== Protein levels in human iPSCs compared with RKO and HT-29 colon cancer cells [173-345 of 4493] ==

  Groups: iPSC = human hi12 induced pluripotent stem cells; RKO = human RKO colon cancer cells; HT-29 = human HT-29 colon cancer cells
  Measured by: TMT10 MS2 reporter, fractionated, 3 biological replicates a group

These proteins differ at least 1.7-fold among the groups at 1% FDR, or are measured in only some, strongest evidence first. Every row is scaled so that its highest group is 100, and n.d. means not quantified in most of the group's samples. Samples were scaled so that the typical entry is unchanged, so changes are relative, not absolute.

gene	description	iPSC	RKO	HT-29
MBNL2	Muscleblind-like protein 2	2	9	100
GJA1	Gap junction alpha-1 protein	100	7	11
PDE3B	cGMP-inhibited 3',5'-cyclic phosphodiesterase 3B	26	3	100
GNAO1	Guanine nucleotide-binding protein G(o) subunit alpha	100	7	20
CSRP2	Cysteine and glycine-rich protein 2	100	13	8
CALD1	Caldesmon	100	39	9
PODXL	Podocalyxin	100	7	17
AGR2	Anterior gradient protein 2 homolog	6	8	100
HLTF	Helicase-like transcription factor	100	5	8
ELOVL5	Very long chain fatty acid elongase 5	100	4	8
TXNRD2	Thioredoxin reductase 2, mitochondrial	8	33	100
KRT7	Keratin, type II cytoskeletal 7	100	6	31
CD99	CD99 antigen	18	100	5
BSCL2	Seipin	100	4	6
ACOT11	Acyl-coenzyme A thioesterase 11	24	6	100
FDFT1	Squalene synthase	100	10	9
FERMT2	Fermitin family homolog 2	100	8	9
CLDN3	Claudin-3	6	6	100
PRDM14	PR domain zinc finger protein 14	100	3	7
PDLIM1	PDZ and LIM domain protein 1	100	9	71
RBPMS	RNA-binding protein with multiple splicing	100	8	11
CD151	CD151 antigen	9	30	100
TGM2	Protein-glutamine gamma-glutamyltransferase 2	10	6	100
KRT19	Keratin, type I cytoskeletal 19	20	9	100
ARMCX1	Armadillo repeat-containing X-linked protein 1	100	6	9
MBNL1	Muscleblind-like protein 1	10	37	100
SNCA	Alpha-synuclein	100	4	3
LAMB2	Laminin subunit beta-2	100	8	14
AKR1C3	Aldo-keto reductase family 1 member C3	14	6	100
CCDC9B	Coiled-coil domain-containing protein 9B	6	7	100
JUP	Junction plakoglobin	49	10	100
BCL9L	B-cell CLL/lymphoma 9-like protein	66	7	100
PPP1R13L	RelA-associated inhibitor	29	8	100
CA9	Carbonic anhydrase 9	9	4	100
UACA	Uveal autoantigen with coiled-coil domains and ankyrin repeats	31	10	100
RAB39A	Ras-related protein Rab-39A	100	5	20
LY75	Lymphocyte antigen 75	9	4	100
PC	Pyruvate carboxylase, mitochondrial	30	9	100
ME1	NADP-dependent malic enzyme	30	7	100
ATP8B1	Phospholipid-transporting ATPase IC	14	4	100
AHNAK	Neuroblast differentiation-associated protein AHNAK	10	54	100
ANXA1	Annexin A1	26	9	100
ARMCX2	Armadillo repeat-containing X-linked protein 2	100	6	8
PTGIS	Prostacyclin synthase	100	4	n.d.
RPL22L1	Ribosomal protein eL22-like	43	100	4
SEMA4B	Semaphorin-4B	60	7	100
SARG	Specifically androgen-regulated gene protein	15	7	100
NOTCH3	Neurogenic locus notch homolog protein 3	100	8	11
SALL1	Sal-like protein 1	100	4	6
SV2A	Synaptic vesicle glycoprotein 2A	100	6	15
SOX3	Transcription factor SOX-3	100	5	9
LRRN1	Leucine-rich repeat neuronal protein 1	100	6	7
HMGCS1	Hydroxymethylglutaryl-CoA synthase, cytoplasmic	100	10	37
PYGM	Glycogen phosphorylase, muscle form	100	7	2
RNF128	E3 ubiquitin-protein ligase RNF128	9	4	100
PRAF2	PRA1 family protein 2	100	3	10
ARID3B	AT-rich interactive domain-containing protein 3B	100	10	13
ARID1A	AT-rich interactive domain-containing protein 1A	100	11	72
CD44	CD44 antigen	9	30	100
LCP1	Plastin-2	15	100	9
GRHL2	Grainyhead-like protein 2 homolog	54	3	100
DKK1	Dickkopf-related protein 1	7	4	100
HDGFL3	Hepatoma-derived growth factor-related protein 3	100	4	2
ARHGAP29	Rho GTPase-activating protein 29	11	10	100
GCNT3	Beta-1,3-galactosyl-O-glycosyl-glycoprotein beta-1,6-N-acetylglucosaminyltransferase 3	6	6	100
ZNF800	Zinc finger protein 800	5	100	71
S100A2	Protein S100-A2	7	100	14
PKP3	Plakophilin-3	12	8	100
OBSL1	Obscurin-like protein 1	100	41	8
ANK3	Ankyrin-3	100	10	64
HSPG2	Basement membrane-specific heparan sulfate proteoglycan core protein	34	10	100
CHCHD2/CHCHD2P9	Coiled-coil-helix-coiled-coil-helix domain-containing protein 2	3	56	100
NQO1	NAD(P)H dehydrogenase [quinone] 1	10	21	100
ISYNA1	Inositol-3-phosphate synthase 1	100	12	9
MYOF	Myoferlin	18	10	100
NR2F2/NR2F1	COUP transcription factor 2	5	19	100
MYH14	Myosin-14	11	13	100
EPS8L3	Epidermal growth factor receptor kinase substrate 8-like protein 3	9	7	100
KLK10	Kallikrein-10	5	5	100
VWA5A	von Willebrand factor A domain-containing protein 5A	100	8	9
LMNA	Prelamin-A/C	11	15	100
ZIC2	Zinc finger protein ZIC 2	100	10	4
CDH3	Cadherin-3	100	7	11
FSD1	Fibronectin type III and SPRY domain-containing protein 1	100	6	8
S100A6	Protein S100-A6	8	100	32
CAMKV	CaM kinase-like vesicle-associated protein	100	5	5
CARD9	Caspase recruitment domain-containing protein 9	9	7	100
SNX18	Sorting nexin-18	100	8	72
FAM124A	Protein FAM124A	100	5	8
DPP4	Dipeptidyl peptidase 4	13	6	100
OXCT1	Succinyl-CoA:3-ketoacid coenzyme A transferase 1, mitochondrial	45	100	10
TNS1	Tensin-1	46	6	100
PTPN6	Tyrosine-protein phosphatase non-receptor type 6	85	7	100
SERPINB1	Leukocyte elastase inhibitor	11	19	100
MLH1	DNA mismatch repair protein Mlh1	100	7	48
MMP2	72 kDa type IV collagenase	22	6	100
ESRP1	Epithelial splicing regulatory protein 1	100	7	86
TBPL1	TATA box-binding protein-like 1	100	5	76
GPAT3	Glycerol-3-phosphate acyltransferase 3	10	6	100
ZNF93	Zinc finger protein 93	100	4	3
MOCS1	Molybdenum cofactor biosynthesis protein 1	100	8	11
PYCARD	Apoptosis-associated speck-like protein containing a CARD	100	7	68
CTSH	Pro-cathepsin H	17	8	100
JARID2	Protein Jumonji	100	9	15
CD274	Programmed cell death 1 ligand 1	6	100	7
LRIF1	Ligand-dependent nuclear receptor-interacting factor 1	82	6	100
INPP5D	Phosphatidylinositol 3,4,5-trisphosphate 5-phosphatase 1	7	5	100
FADS1	Acyl-CoA (8-3)-desaturase	100	7	12
SLC12A2	Solute carrier family 12 member 2	12	25	100
PHC1	Polyhomeotic-like protein 1	100	25	8
TAGLN	Transgelin	100	32	12
SEMA6A	Semaphorin-6A	100	8	15
PAPSS2	Bifunctional 3'-phosphoadenosine 5'-phosphosulfate synthase 2	24	11	100
FAM107B	Protein FAM107B	32	6	100
INPP1	Inositol polyphosphate 1-phosphatase	6	13	100
MSN	Moesin	66	12	100
RAB25	Ras-related protein Rab-25	27	6	100
MXRA7	Matrix-remodeling-associated protein 7	5	100	5
MAOA	Amine oxidase [flavin-containing] A	21	6	100
MAPRE3	Microtubule-associated protein RP/EB family member 3	18	5	100
LGALS3	Galectin-3	8	10	100
MPDZ	Multiple PDZ domain protein	100	10	20
MLPH	Melanophilin	26	4	100
TPD52L1	Tumor protein D53	7	10	100
AHR	Aryl hydrocarbon receptor	15	6	100
TACSTD2	Tumor-associated calcium signal transducer 2	16	7	100
CA13	Carbonic anhydrase 13	7	100	33
TMEFF1	Tomoregulin-1	100	4	7
TMEM97	Sigma intracellular receptor 2	100	2	18
NCEH1	Neutral cholesterol ester hydrolase 1	9	9	100
COL6A3	Collagen alpha-3(VI) chain	4	2	100
SH3PXD2B	SH3 and PX domain-containing protein 2B	100	12	15
SYTL2	Synaptotagmin-like protein 2	23	6	100
RCN3	Reticulocalbin-3	100	4	5
KHDRBS3	KH domain-containing, RNA-binding, signal transduction-associated protein 3	100	5	12
XYLT1	Xylosyltransferase 1	100	2	n.d.
NEFM	Neurofilament medium polypeptide	100	10	19
UAP1	UDP-N-acetylhexosamine pyrophosphorylase	10	100	17
COL26A1	Collagen alpha-1(XXVI) chain	100	5	7
ATG4C	Cysteine protease ATG4C	10	4	100
FADS2	Acyl-CoA 6-desaturase	100	6	19
CRIP2	Cysteine-rich protein 2	9	7	100
EPHA1	Ephrin type-A receptor 1	100	12	50
QPRT	Nicotinate-nucleotide pyrophosphorylase [carboxylating]	100	8	15
GSTK1	Glutathione S-transferase kappa 1	12	30	100
STARD10	START domain-containing protein 10	11	11	100
SULF2	Extracellular sulfatase Sulf-2	17	8	100
FHL1	Four and a half LIM domains protein 1	100	9	7
PRKAR2B	cAMP-dependent protein kinase type II-beta regulatory subunit	100	10	15
CPS1	Carbamoyl-phosphate synthase [ammonia], mitochondrial	100	4	7
TNS3	Tensin-3	38	10	100
FBLIM1	Filamin-binding LIM protein 1	100	10	25
LMCD1	LIM and cysteine-rich domains protein 1	100	9	30
F11R	Junctional adhesion molecule A	77	12	100
CRABP2	Cellular retinoic acid-binding protein 2	24	12	100
MACROH2A2	Core histone macro-H2A.2	15	100	7
PRXL2A	Peroxiredoxin-like 2A	51	100	11
DPEP1	Dipeptidase 1	7	2	100
ARHGAP4	Rho GTPase-activating protein 4	100	10	9
BASP1	Brain acid soluble protein 1	100	1	9
L1RE1	LINE-1 retrotransposable element ORF1 protein	100	11	52
COMT	Catechol O-methyltransferase	13	25	100
PTPN13	Tyrosine-protein phosphatase non-receptor type 13	100	9	58
ST3GAL1	CMP-N-acetylneuraminate-beta-galactosamide-alpha-2,3-sialyltransferase 1	11	16	100
SLC16A3	Monocarboxylate transporter 4	8	100	18
EFNB2	Ephrin-B2	11	100	48
SLC7A3	Cationic amino acid transporter 3	100	6	13
NIBAN1	Protein Niban 1	100	11	19
SHROOM2	Protein Shroom2	100	10	15
UGP2	UTP--glucose-1-phosphate uridylyltransferase	100	14	26
TRIM38	E3 ubiquitin-protein ligase TRIM38	11	100	54
TCEAL1	Transcription elongation factor A protein-like 1	5	100	6
LPIN1	Phosphatidate phosphatase LPIN1	13	100	9